Protein profile of decellularized bovine ovarian cortex, ovarian medulla, endometrium and oviduct matrices (rows 1–373 of 747)

Bovine female reproductive tissues (ovarian cortex, ovarian medulla, endometrium and oviduct) were decellularized. Their extracellular matrix was then analysed as a candidate raw material for hydrogel bio-inks used to build tissue models in vitro. Decellularization aims to strip away cells and keep the structural and signalling proteins of the matrix, but some cellular proteins usually remain. For each tissue, samples of two types were combined.

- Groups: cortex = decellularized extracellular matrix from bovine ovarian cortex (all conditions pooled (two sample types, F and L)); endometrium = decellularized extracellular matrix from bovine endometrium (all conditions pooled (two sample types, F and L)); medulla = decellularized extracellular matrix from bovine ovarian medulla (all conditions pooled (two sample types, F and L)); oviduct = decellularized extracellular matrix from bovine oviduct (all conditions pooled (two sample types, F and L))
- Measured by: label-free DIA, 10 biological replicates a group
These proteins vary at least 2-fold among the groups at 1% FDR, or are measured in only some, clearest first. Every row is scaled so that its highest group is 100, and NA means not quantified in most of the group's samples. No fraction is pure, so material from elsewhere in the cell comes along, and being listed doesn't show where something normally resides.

symbol,protein id,description,cortex,endometrium,medulla,oviduct
KRT8,P05786,"Keratin, type II cytoskeletal 8",<1,13,<1,100
DES,O62654,Desmin,2,3,9,100
KRT19,P08728,"Keratin, type I cytoskeletal 19",2,22,2,100
LMCD1,Q17QE2,LIM and cysteine-rich domains protein 1,100,8,59,10
PDLIM3,Q3SYZ8,PDZ and LIM domain protein 3,85,4,100,71
SYNM,E1BIS6,Synemin,13,7,33,100
VCAN,P81282,Versican core protein,100,1,7,4
SPON1,Q9GLX9,Spondin-1,37,9,100,6
OLFML1,F1N583,Olfactomedin like 1,56,7,100,13
COL12A1,F1N401,Collagen alpha-1(XII) chain,100,7,59,31
HAPLN3,A5PK97,HAPLN3 protein,100,NA,22,4
FMOD,P13605,Fibromodulin,53,10,100,9
TPPP3,Q3ZCC8,Tubulin polymerization-promoting protein family member 3,NA,32,7,100
CNN1,Q2HJ38,Calponin-1,10,10,35,100
MFAP4,P55918,Microfibril-associated glycoprotein 4,54,7,100,50
TGFB2,P21214,Transforming growth factor beta-2 proprotein,100,NA,29,3
MFAP5,Q28022,Microfibrillar-associated protein 5,4,16,6,100
MYLK,Q28824,"Myosin light chain kinase, smooth muscle",39,9,100,66
FAM180B,A0A3Q1M335,Family with sequence similarity 180 member B,5,8,11,100
AGR2,F1N3J3,"Anterior gradient 2, protein disulphide isomerase family member",NA,2,NA,100
SMTN,A0A3Q1NGF0,Smoothelin,9,15,41,100
MYL4,Q1RMM7,Myosin light chain 4,NA,NA,7,100
ACTG2,Q5E9B5,"Actin, gamma-enteric smooth muscle",75,9,100,100
LAMA1,A0A3Q1LUC5,Laminin subunit alpha 1,100,NA,55,6
CRIP1,Q56K04,Cysteine-rich protein 1,11,11,38,100
CROCC,E1BBS9,"Ciliary rootlet coiled-coil, rootletin",18,13,10,100
S100A4,P35466,Protein S100-A4,12,76,39,100
OLFML3,Q0VCP3,Olfactomedin-like protein 3,58,16,100,15
POSTN,A0A3Q1NNK1,Periostin,9,13,13,100
FBLN5,Q5EA62,Fibulin-5,38,12,100,21
MYH11,A6QLN6,MYH11 protein,59,10,53,100
EFEMP1,A2VE41,EGF containing fibulin extracellular matrix protein 1,95,9,100,34
PRKAR2B,P31322,cAMP-dependent protein kinase type II-beta regulatory subunit,100,27,88,21
COL14A1,E1BA17,Collagen type XIV alpha 1 chain,62,10,100,32
PALLD,A0A3Q1LG90,"Palladin, cytoskeletal associated protein",56,19,85,100
GPX3,P37141,Glutathione peroxidase 3,98,13,100,53
LTBP1,A0A3Q1N2U0,Latent transforming growth factor beta binding protein 1,100,9,62,20
PPP1R12B,G3MZX0,Protein phosphatase 1 regulatory subunit,25,12,40,100
TAGLN,Q9TS87,Transgelin,32,10,74,100
SYNPO2,A4IFK4,SYNPO2 protein,37,17,56,100
ASPN,Q3ZBN5,Asporin,20,10,63,100
PAWR,F1MMF4,Pro-apoptotic WT1 regulator,29,12,45,100
MMP2,Q9GLE5,72 kDa type IV collagenase,86,28,100,16
KRT18,F6S1Q0,KRT18 protein,23,47,4,100
LGALS1,P11116,Galectin-1,29,13,22,100
SAP18,Q3T022,Histone deacetylase complex subunit SAP18,14,100,31,30
MMRN2,E1BJW3,Multimerin 2,15,100,43,67
PI15,G5E5M9,Peptidase inhibitor 15,25,24,100,13
COL4A3,Q28084,Collagen alpha-3(IV) chain,100,NA,44,8
CLU,P17697,Clusterin,65,10,45,100
HSPA12A,A0A3Q1M166,Heat shock protein family A (Hsp70) member 12A,100,25,82,16
CDH13,Q3B7N0,Cadherin-13,9,100,57,57
FLNC,A0A3Q1LV98,Filamin C,26,23,34,100
ACTN1,Q3B7N2,Alpha-actinin-1,37,21,94,100
SERPIND1,A6QPP2,SERPIND1 protein,49,18,100,25
MLF2,F1MYV8,Myeloid leukemia factor 2,23,100,17,92
SRPX2,Q5EA25,Sushi repeat-containing protein SRPX2,92,17,100,NA
HSPB8,Q5EAC9,Heat shock protein beta-8,22,19,36,100
SORBS1,A0A3Q1LRD5,Sorbin and SH3 domain containing 1,41,20,74,100
CLEC11A,A5D7L1,C-type lectin domain containing 11A,100,15,60,14
VAT1,F1MUP9,Vesicle amine transport 1,100,22,70,30
FHL2,Q2KI95,Four and a half LIM domains protein 2,86,43,100,21
LOXL1,Q95L39,Lysyl oxidase homolog 1,100,11,53,13
MXRA8,Q148M6,Matrix remodeling-associated protein 8,100,19,53,20
ECM2,Q3MHH9,Extracellular matrix protein 2,68,41,100,17
MASP2,E1BJ49,Mannan binding lectin serine peptidase 2,71,19,100,65
C8B,F1N102,Complement component 8 subunit beta,90,40,100,17
LTBP2,Q28019,Latent-transforming growth factor beta-binding protein 2,54,NA,100,23
MAP1B,A0A3Q1MTY6,Microtubule associated protein 1B,100,25,81,41
CAPS,Q0VCC0,Calcyphosin,NA,10,NA,100
CAVIN3,A4FV37,Caveolae-associated protein 3,18,100,54,94
FSCN1,Q3MHK9,Fascin,100,25,47,14
KANK3,E1BNU3,KN motif and ankyrin repeat domains 3,19,100,24,54
PLS3,A7E3Q8,Plastin-3,83,20,100,49
ITGB4,A0A3Q1M9I5,Integrin beta,22,100,33,80
TUBA8,Q2HJB8,Tubulin alpha-8 chain,NA,21,NA,100
EFEMP2,Q0IIG2,EGF containing fibulin extracellular matrix protein 2,92,21,100,41
PLAC9,Q2TBK3,Placenta-specific protein 9,100,9,24,29
WDR54,A0A3Q1MC03,WD repeat domain 54,14,9,NA,100
PRPH,A6QQJ3,Peripherin,36,19,100,21
VCL,F1N789,Metavinculin,44,29,77,100
CALD1,F1MLW0,Non-muscle caldesmon,94,25,100,87
ACTA1,P68138,"Actin, alpha skeletal muscle",77,26,100,91
OBSL1,A0A3Q1M6J4,Obscurin like cytoskeletal adaptor 1,100,NA,54,20
C8A,F1MX87,Complement C8 alpha chain,75,22,100,14
RBM4,Q3MHX3,RNA-binding protein 4,22,100,18,23
SVIL,O46385,Supervillin,23,NA,36,100
FUBP3,A6QP83,FUBP3 protein,NA,100,19,53
HPX,Q3SZV7,Hemopexin,62,36,100,23
DBN1,A1L5A7,Drebrin 1,60,26,81,100
DCLK1,A8E644,DCLK1 protein,85,25,100,61
HNRNPM,A0A3Q1MJD5,Heteroous nuclear ribonucleoprotein M,28,100,31,37
AKAP12,A0A3Q1MSB2,A-kinase anchoring protein 12,90,39,100,22
ARHGAP1,F6RWK1,Rho GTPase activating protein 1,89,20,100,78
BGN,P21809,Biglycan,30,17,100,77
CSRP1,Q3MHY1,Cysteine and glycine-rich protein 1,71,19,100,85
PTK7,F1MWK8,Protein tyrosine kinase 7 (inactive),100,61,33,23
FLNA,F1N169,Filamin A,54,23,59,100
CROCC2,A0A3Q1M0Y8,"Ciliary rootlet coiled-coil, rootletin family member 2",NA,5,NA,100
FERMT2,A7MB21,FERMT2 protein,99,28,100,64
CSRP2,Q32LE9,Cysteine and glycine-rich protein 2,33,17,100,14
RETN,Q762I5,Resistin,56,NA,100,12
DSP,E1BKT9,Desmoplakin,NA,12,NA,100
RBM4B,Q2KIV3,RNA binding motif protein 4B,22,100,19,28
TNC,A0A3Q1LLF1,Tenascin C,44,46,12,100
BIN1,A0A3Q1LV21,Bridging integrator 1,26,79,48,100
THSD4,F1MND6,Thrombospondin type 1 domain containing 4,91,13,60,100
OGN,P19879,Mimecan,30,15,37,100
RNPS1,A6QR16,RNA-binding protein with serine-rich domain 1,29,100,37,53
FUBP1,A0A3Q1LM31,Far upstream element binding protein 1,43,100,26,51
LOX,P33072,Protein-lysine 6-oxidase,100,54,100,18
LTBP4,G3MZT8,Latent transforming growth factor beta binding protein 4,100,16,82,54
COL4A5,A0A3Q1M0M2,Collagen type IV alpha 5 chain,100,12,67,23
MGP,P07507,Matrix Gla protein,100,11,72,24
KIF12,F1MMK9,Protein AMBP,100,16,33,25
ACTN4,A5D7D1,Alpha-actinin-4,36,26,100,53
APOH,P17690,Beta-2-glycoprotein 1,33,62,100,25
EMID1,A0A3Q1LU06,EMI domain containing 1,100,23,80,22
BAG2,Q3ZBG5,BAG family molecular chaperone regulator 2,NA,18,NA,100
EPB41L2,A0A3Q1LWK1,Erythrocyte membrane protein band 4.1 like 2,100,32,62,26
SVEP1,F1MNH3,"Sushi, von Willebrand factor type A, EGF and pentraxin domain containing 1",22,NA,100,15
COL3A1,Q08E14,Collagen alpha-1(III) chain,27,100,13,19
CPSF7,F1MU62,Cleavage and polyadenylation specific factor 7,35,100,36,46
LPP,E1BMD6,LIM domain containing preferred translocation partner in lipoma,100,30,95,100
CELF2,A0A3Q1MSL2,CUGBP Elav-like family member 2,25,100,34,31
CAVIN1,E1BNE7,Caveolae associated protein 1,32,96,66,100
POSTN,Q2KJC7,Periostin,20,NA,12,100
ITGA9,F1MMH2,Integrin subunit alpha 9,99,NA,100,24
LMOD1,A4IFK3,LMOD1 protein,37,27,100,89
NHERF1,Q3SZK8,Na(+)/H(+) exchange regulatory cofactor NHE-RF1,NA,26,39,100
NAB2,Q1RMU0,NGFI-A binding protein 2,NA,100,NA,15
CAPG,Q865V6,Macrophage-capping protein,23,100,65,27
FBXO2,Q17QK6,F-box only protein 2,NA,NA,16,100
SERPING1,E1BMJ0,Serpin family G member 1,55,29,100,29
YWHAQ,Q3SZI4,14-3-3 protein theta,58,23,100,43
CFI,A0A3Q1LGM4,Complement factor I,67,57,100,29
G3BP2,A0A3Q1MHI5,G3BP stress granule assembly factor 2,39,100,34,90
ECSOD,A3KLR9,Superoxide dismutase,65,20,100,27
RABL2B,Q3SZT5,"RAB, member of RAS onco family like 2B",43,25,24,100
SERPINF1,Q95121,Pigment epithelium-derived factor,59,40,100,23
AGRN,A0A3Q1LTY7,Agrin,100,31,74,52
MAPRE1,Q3ZBD9,Microtubule-associated protein RP/EB family member 1,33,64,35,100
CPSF6,Q0P5D2,Cleavage and polyadenylation specificity factor subunit 6,28,100,45,42
HSP90B1,Q95M18,Endoplasmin,27,27,54,100
ATIC,Q0VCK0,Bifunctional purine biosynthesis protein ATIC,91,27,100,76
PCMT1,P15246,Protein-L-isoaspartate(D-aspartate) O-methyltransferase,100,28,89,71
OSTF1,Q8MJ50,Osteoclast-stimulating factor 1,39,19,100,44
CD248,E1BC38,CD248 molecule,NA,100,20,21
LOC790886,A0A3Q1M315,Complement factor H,76,41,100,20
MRC2,A0A3Q1M5H7,Mannose receptor C type 2,NA,100,24,82
PLBD1,Q9GL30,Phospholipase B-like 1,NA,100,33,22
FKBP10,Q2HJ89,Peptidyl-prolyl cis-trans isomerase FKBP10,41,100,58,21
NID2,A7E306,NID2 protein,52,27,52,100
MLF1,Q32KY3,Myeloid leukemia factor 1,NA,10,NA,100
THBS1,Q28178,Thrombospondin-1,100,29,78,44
PNP,P55859,Purine nucleoside phosphorylase,39,87,34,100
CKB,Q5EA61,Creatine kinase B-type,NA,24,47,100
SLMAP,A0A3Q1LZA0,Sarcolemma associated protein,NA,NA,30,100
NPM1,Q3T160,Nucleophosmin,48,100,37,31
RING1,A8E4N5,E3 ubiquitin-protein ligase RING1,40,100,38,40
ENPP1,F1MNS5,Ectonucleotide pyrophosphatase/phosphodiesterase 1,100,55,82,22
GSTA1,Q28035,Glutathione S-transferase A1,85,NA,100,16
NRF1,A0A3Q1LRP7,Nuclear respiratory factor 1,NA,100,29,30
ENPP6,F1N5C8,Glycerophosphocholine choline phosphodiesterase ENPP6,32,31,23,100
RBBP4,Q3MHL3,Histone-binding protein RBBP4,44,100,56,31
FHL1,G3MZ95,Four and a half LIM domains 1,46,29,100,54
RABL3,Q32LJ6,Rab-like protein 3,74,60,28,100
PCYT1A,A0A3Q1M4Q5,Choline-phosphate cytidylyltransferase,52,100,65,36
MYO1D,Q17R14,Unconventional myosin-Id,100,NA,59,26
COL4A6,A0A3Q1M1R0,Collagen type IV alpha 6 chain,95,20,100,67
BAG3,A2VE51,BAG3 protein,27,47,41,100
ITGA5,Q27977,Integrin alpha-5,NA,100,22,57
APOA1,P15497,Apolipoprotein A-I,31,42,100,21
DSTN,Q5E9D5,Destrin,59,27,100,94
LZTFL1,Q3ZBL4,Leucine zipper transcription factor-like protein 1,NA,NA,28,100
NIBAN1,F1N2F1,Niban apoptosis regulator 1,39,52,100,22
TST,P00586,Thiosulfate sulfurtransferase,NA,100,20,71
ITGA7,E1BGA0,Integrin subunit alpha 7,24,52,100,77
MAOA,P21398,Amine oxidase [flavin-containing] A,48,30,38,100
CCN5,F1N0A1,Cellular communication network factor 5,49,42,100,16
ACAN,P13608,Aggrecan core protein,50,11,100,18
F10,P00743,Coagulation factor X,30,100,75,25
PODN,E1BHH6,Podocan,40,25,100,88
LMNB2,F1MJI7,Lamin B2,35,100,57,52
CELF1,A0A3Q1MNY3,CUGBP Elav-like family member 1,41,100,26,50
RFLNB,F1MEL7,Refilin B,19,100,24,33
AK1,P00570,Adenylate kinase isoenzyme 1,44,18,59,100
SORBS2,A0A3Q1M7N6,Uncharacterized protein,43,71,100,36
PALS2,A0A3Q1MDB5,Membrane palmitoylated protein 6,100,NA,74,25
DNM1,Q08DF4,Dynamin-1,62,100,37,51
MCM3,A4FUD9,DNA replication licensing factor MCM3,100,NA,76,27
PLG,P06868,Plasminogen,56,82,100,40
TPP1,Q0V8B6,Tripeptidyl-peptidase 1,22,100,55,34
NME3,A5PK70,Nucleoside diphosphate kinase,100,17,26,38
MYH10,Q27991,Myosin-10,100,29,54,43
FKBP9,Q2KJC8,Peptidyl-prolyl cis-trans isomerase FKBP9,49,100,56,29
ITGA8,E1BNM2,Integrin subunit alpha 8,49,20,55,100
HNRNPH2,Q3SZF3,Heterogeneous nuclear ribonucleoprotein H2,38,100,35,61
C9,Q3MHN2,Complement component C9,62,61,100,33
SERPINA5,Q9N2I2,Plasma serine protease inhibitor,75,35,100,37
CFB,P81187,Complement factor B,46,51,100,31
TPM2,Q5KR48,Tropomyosin beta chain,41,21,100,54
NUDCD2,Q32KU8,NudC domain containing 2,26,50,27,100
PGM5,A6QNJ7,PGM5 protein,30,32,60,100
AES,Q3SYY6,AES protein,25,100,26,53
TGFB1I1,Q3MHZ4,Transforming growth factor beta-1-induced transcript 1 protein,100,35,95,70
LMO4,Q3SWZ8,LIM domain transcription factor LMO4,28,100,NA,52
ANGPT4,Q24K15,Angiopoietin-4,99,19,100,47
RCN3,Q2KJ39,Reticulocalbin-3,30,100,39,36
RCC2,A6QL85,RCC2 protein,50,100,39,37
LAMB1,A0A3Q1MY30,Laminin subunit beta 1,76,27,85,100
FKBP4,Q9TRY0,Peptidyl-prolyl cis-trans isomerase FKBP4,41,73,46,100
ZNF428,E1BJ55,Zinc finger protein 428,63,100,49,14
C6,Q29RU4,Complement component C6,57,63,100,32
GYG1,A0A3Q1NLJ5,Glycogenin 1,100,27,81,86
SELENBP1,Q2KJ32,Methanethiol oxidase,36,40,42,100
PRELP,Q9GKN8,Prolargin,34,14,100,32
LIMD1,G5E5X0,LIM domain-containing protein 1,NA,38,19,100
ADAMTSL4,F1MXR3,ADAMTS like 4,100,NA,28,36
GALK1,A6H768,Galactokinase,100,22,79,54
LRPAP1,Q148K7,LDL receptor related protein associated protein 1,43,100,60,34
CLIC4,Q9XSA7,Chloride intracellular channel protein 4,97,48,100,35
LSM4,Q3ZBK6,U6 snRNA-associated Sm-like protein LSm4,56,100,46,31
TNS1,Q9GLM4,Tensin-1,70,36,71,100
MAMDC2,F1MZ93,MAM domain containing 2,100,17,45,30
A0A3Q1N173,A0A3Q1N173,Uncharacterized protein,NA,99,20,100
HTRA1,F1N152,Serine protease HTRA1,39,32,100,30
MCAM,E1BHQ9,Melanoma cell adhesion molecule,32,77,98,100
TLN2,F1MQI1,Talin 2,47,100,34,62
CRIP2,Q0VFX8,Cysteine-rich protein 2,78,34,100,62
MAOB,P56560,Amine oxidase [flavin-containing] B,40,29,39,100
RRAD,F1MMK7,GTP-binding protein,68,31,100,31
CFH,Q28085,Complement factor H,57,38,100,39
ITIH2,A0A3Q1LK49,Inter-alpha-trypsin inhibitor heavy chain H2,81,39,100,33
JUP,Q8SPJ1,Junction plakoglobin,21,60,NA,100
CAVIN2,F6PXE3,Caveolae associated protein 2,34,100,72,96
ITGA3,F1MMS9,Integrin alpha-3,NA,51,30,100
SMARCB1,Q5BIN2,SWI/SNF-related matrix-associated actin-dependent regulator of chromatin subfamily B member 1,29,100,39,56
PLCD1,P10895,"1-phosphatidylinositol 4,5-bisphosphate phosphodiesterase delta-1",58,30,100,30
C8G,F6R7W8,Complement C8 gamma chain,61,44,100,33
TJP1,F1N2D3,Tight junction protein 1,NA,100,34,87
HSP90AA1,Q76LV2,Heat shock protein HSP 90-alpha,40,30,100,70
CDKN2AIPNL,Q24JY8,CDKN2AIP N-terminal-like protein,22,100,18,63
IGF2,P07456,Insulin-like growth factor 2,66,47,100,26
PPIH,Q0P5D0,Peptidyl-prolyl cis-trans isomerase H,39,100,39,34
VDAC3,Q9MZ13,Non-selective voltage-gated ion channel VDAC3,55,56,35,100
HRG,F1MKS5,Histidine-rich glycoprotein,50,82,100,38
CTSH,Q3T0I2,Pro-cathepsin H,NA,82,100,28
BACC1,Q32LD1,BPTF-associated chromatin complex component 1,51,100,39,76
BCAM,Q9MZ08,Basal cell adhesion molecule,23,77,59,100
SUDS3,A6H6W9,Sin3 histone deacetylase corepressor complex component SDS3,NA,100,40,36
HNRNPH3,E1BB17,Heteroous nuclear ribonucleoprotein H3,28,100,30,44
CTNND1,A0A3Q1LLH4,Catenin delta 1,53,100,37,84
MATN2,A5D7D5,MATN2 protein,100,46,57,32
MMP14,Q9GLE4,Matrix metalloproteinase-14,100,69,64,24
A0A6B9SF33,A0A6B9SF33,Ig lamda chain variable region,23,100,63,21
AKR7A2,A0A3Q1MNN2,Aldo-keto reductase family 7 member A2,88,34,100,51
SEPTIN10,Q2KJB1,Septin-10,100,31,38,43
C3,Q2UVX4,Complement C3,43,49,100,38
F2,P00735,Prothrombin,65,81,100,35
RBM14,Q5EA36,RNA-binding protein 14,61,100,38,84
TCAF2,A6QLU7,TRPM8 channel-associated factor 2,39,83,36,100
SBSPON,Q32L50,Somatomedin-B and thrombospondin type-1 domain-containing protein,47,26,71,100
IGBP1,A7YY24,IGBP1 protein,NA,80,38,100
COL4A4,Q29442,Collagen alpha-4(IV) chain,100,NA,37,NA
B2M,P01888,Beta-2-microglobulin,38,100,59,55
TSC22D1,Q3MHL6,TSC22 domain family protein 1,NA,26,27,100
HSPA2,P34933,Heat shock-related 70 kDa protein 2,60,70,100,44
IGFALS,Q09TE3,"Insulin-like growth factor binding protein, acid labile subunit",97,NA,100,35
ERLIN2,Q1RMU4,Erlin-2,100,45,40,38
MANF,P80513,Mesencephalic astrocyte-derived neurotrophic factor,NA,NA,25,100
HRG,P33433,Histidine-rich glycoprotein,58,91,100,37
ATP2B1,A0A3Q1MDH1,Calcium-transporting ATPase,NA,NA,35,100
TGFBI,P55906,Transforming growth factor-beta-induced protein ig-h3,56,35,73,100
FHL3,Q3ZBI6,Four and a half LIM domains protein 3,83,31,100,49
ITIH4,Q3T052,Inter-alpha-trypsin inhibitor heavy chain H4,82,68,100,28
PSMB10,Q3T0T1,Proteasome subunit beta type-10,32,100,38,54
MBNL1,A0A3Q1LJR6,Muscleblind like splicing regulator 1,39,100,36,61
TPM1,Q5KR49,Tropomyosin alpha-1 chain,62,29,100,57
LAMA5,F1MC13,Laminin subunit alpha 5,56,30,60,100
RNH1,Q3SZN8,Ribonuclease inhibitor,53,61,39,100
AOC3,Q9TTK6,Amine oxidase [copper-containing] 3,41,40,100,50
ANXA3,Q3SWX7,Annexin A3,25,100,43,36
TUFM,P49410,"Elongation factor Tu, mitochondrial",60,100,30,57
FGL2,Q29RY7,Fibroleukin,32,NA,100,52
IGFBP7,A6QLY8,IGFBP7 protein,61,45,100,29
FDX1,P00257,"Adrenodoxin, mitochondrial",34,32,100,34
PLBD2,Q2KIY5,Putative phospholipase B-like 2,68,90,100,41
NDRG3,A7MB28,Protein NDRG3,96,NA,100,31
HNRNPH1,A0A3Q1LU71,Heteroous nuclear ribonucleoprotein H1,45,100,41,50
DDX17,A7E307,RNA helicase,69,100,44,60
G3N0V0,G3N0V0,Uncharacterized protein,39,68,100,30
AOX1,P48034,Aldehyde oxidase 1,NA,55,40,100
NFYC,Q5E9X1,Nuclear transcription factor Y subunit gamma,48,100,31,47
HSPH1,Q0IIM3,Heat shock protein 105 kDa,NA,35,NA,100
PPIL1,Q5E992,Peptidyl-prolyl cis-trans isomerase-like 1,50,100,36,71
NUTF2,Q32KP9,Nuclear transport factor 2,61,32,100,46
MFGE8,Q95114,Lactadherin,58,29,100,73
TES,Q2YDE9,Testin,36,43,54,100
VTN,Q3ZBS7,Vitronectin,85,30,91,100
COL15A1,A0A3Q1LXM2,Collagen type XV alpha 1 chain,39,46,34,100
ARL3,Q2TBW6,ADP-ribosylation factor-like protein 3,93,39,59,100
ADPRS,Q3SYV9,ADP-ribosylhydrolase ARH3,46,40,100,32
CSNK2B,P67868,Casein kinase II subunit beta,55,100,45,59
G3BP1,Q32LC7,Ras GTPase-activating protein-binding protein 1,57,100,35,58
HK1,A0A3Q1M0F0,Hexokinase,73,27,49,100
PTGR3,Q24K16,Prostaglandin reductase-3,42,100,41,53
HOOK2,E1BI15,Hook microtubule tethering protein 2,41,21,100,54
YWHAZ,P63103,14-3-3 protein zeta/delta,45,28,100,49
CORO1C,A2VDN8,Coronin,40,38,100,64
A0A6B9SBI8,A0A6B9SBI8,Ig heavy chain variable region,NA,80,100,26
GPSM1,A0A3Q1MKT3,G protein signaling modulator 1,100,81,42,41
VWF,A0A3Q1LLU1,von Willebrand factor,23,100,67,70
HSPA8,P19120,Heat shock cognate 71 kDa protein,41,81,48,100
TPM4,F6QQ60,Tropomyosin 4,79,100,68,29
LCP1,A0A3Q1LSN0,Lymphocyte cytosolic protein 1,43,34,100,89
PFKL,A1A4J1,"ATP-dependent 6-phosphofructokinase, liver type",100,57,32,90
MYL6,P60661,Myosin light polypeptide 6,72,33,100,59
HAPLN1,P55252,Hyaluronan and proteoglycan link protein 1,100,NA,25,NA
EMILIN1,E1BLS8,Elastin microfibril interfacer 1,100,28,51,61
A0A6B9SDY7,A0A6B9SDY7,Ig lamda chain variable region,25,47,100,28
CAMK2B,Q3MHJ9,Calcium/calmodulin-dependent protein kinase type II subunit beta,41,61,63,100
BANF1,P61283,Barrier-to-autointegration factor,100,18,18,44
TAGLN2,Q5E9F5,Transgelin-2,40,81,95,100
HSD17B4,A0A3Q1NK91,Hydroxysteroid 17-beta dehydrogenase 4,NA,100,38,21
CAPN2,Q27971,Calpain-2 catalytic subunit,56,50,100,35
EMILIN3,F1N2E4,Elastin microfibril interfacer 3,68,47,30,100
ALDOC,Q3ZBY4,Fructose-bisphosphate aldolase,85,36,100,42
STBD1,E1BAJ4,Starch binding domain 1,NA,NA,100,37
SNRNP70,Q1RMR2,U1 small nuclear ribonucleoprotein 70 kDa,32,100,35,29
HSPA5,Q0VCX2,Endoplasmic reticulum chaperone BiP,42,49,48,100
PAFAH1B3,Q29460,Platelet-activating factor acetylhydrolase IB subunit alpha1,100,41,76,55
SETD7,D5KB41,[Histone H3]-lysine(4) N-methyltransferase,46,NA,100,30
SF3B5,Q56K13,Splicing factor 3B subunit 5,37,100,41,40
GNB4,A5PKD6,G protein subunit beta 4,100,46,77,47
NUCB2,F6Q8A8,Nucleobindin 2,30,71,NA,100
NNT,P11024,"NAD(P) transhydrogenase, mitochondrial",34,59,35,100
C7,Q29RQ1,Complement component C7,65,54,100,44
MTA1,A0A3Q1MK17,Metastasis associated 1,NA,100,33,32
PCNA,Q3ZBW4,Proliferating cell nuclear antigen,50,40,100,37
LOC100336868,E1BFN5,Sushi domain-containing protein,65,30,100,33
RAB28,Q3SWY9,Ras-related protein Rab-28,100,NA,33,79
ITIH1,Q0VCM5,Inter-alpha-trypsin inhibitor heavy chain H1,87,33,100,93
C1QTNF5,A5PJL8,C1QTNF5 protein,53,NA,100,25
APCS,Q3T004,Serum amyloid P-component,75,48,100,34
ITGA6,A0A3Q1M8K4,Integrin subunit alpha 6,43,100,42,66
MUSTN1,Q32KU9,Musculoskeletal embryonic nuclear protein 1,32,NA,44,100
PYCR2,Q17QJ7,Pyrroline-5-carboxylate reductase 2,100,91,48,32
NME7,Q5E9Y9,Nucleoside diphosphate kinase homolog 7,37,55,40,100
CSPG4,F1MY84,Chondroitin sulfate proteoglycan 4,46,100,55,35
PLIN4,A0A3Q1MBG9,Perilipin 4,NA,NA,37,100
VAT1L,Q29RL6,Vesicle amine transport 1 like,33,NA,100,60
RPL36A,Q3SZ59,Large ribosomal subunit protein eL42,100,15,69,22
LOC504773,Q32L58,C-C motif chemokine,57,100,90,22
NUMA1,F1N7I5,Nuclear mitotic apparatus protein 1,98,100,44,46
DUSP28,A0A3Q1MH98,Dual specificity phosphatase 28,100,39,83,56
POLR1C,Q32L22,DNA-directed RNA polymerases I and III subunit RPAC1,51,100,41,54
PRDX1,Q5E947,Peroxiredoxin-1,38,47,35,100
HMGB3,Q32L31,High mobility group protein B3,NA,100,16,NA
Q2KIT0,Q2KIT0,Protein HP-20 homolog,86,41,100,54
SEC31A,A0A3Q1N0N9,"SEC31 homolog A, COPII coat complex component",70,100,37,64
MTA2,Q1RMW3,Metastasis associated 1 family member 2,46,100,41,38
DPT,P19427,Dermatopontin,50,20,35,100
ALDH1A1,P48644,Aldehyde dehydrogenase 1A1,NA,48,NA,100
TOM1L1,F1MY58,Target of myb1 like 1 membrane trafficking protein,88,32,NA,100
NFYB,Q32KW0,Nuclear transcription factor Y subunit beta,46,100,34,69
EHD2,Q2KJ47,EH-domain containing 2,44,57,81,100
VDAC2,P68002,Non-selective voltage-gated ion channel VDAC2,69,70,45,100
MAT2B,Q29RI9,Methionine adenosyltransferase 2 subunit beta,43,83,32,100
GC,Q3MHN5,Vitamin D-binding protein,31,98,100,74
LAMA4,A0A3Q1LGL7,Laminin subunit alpha 4,39,49,84,100
AEBP1,F1N1C7,AE binding protein 1,83,38,100,47
PRKCA,P04409,Protein kinase C alpha type,100,NA,62,42

The oviduct matrix keeps the strongest imprint of its epithelium and muscle wall. Simple-epithelial keratins (KRT8, KRT19), ciliary proteins (TPPP3, CROCC, CETN2), the secretory protein AGR2 and smooth-muscle proteins (DES, CNN1, SMTN, MYH11) all peak there. Ovarian cortex is richest in versican, HAPLN3, TGFB2, LAMA1 and collagen XII, while medulla leads for spondin-1, fibromodulin, aggrecan, fibulin-5 and olfactomedin-like proteins; the intracellular proteins still detected reflect incomplete removal of cells.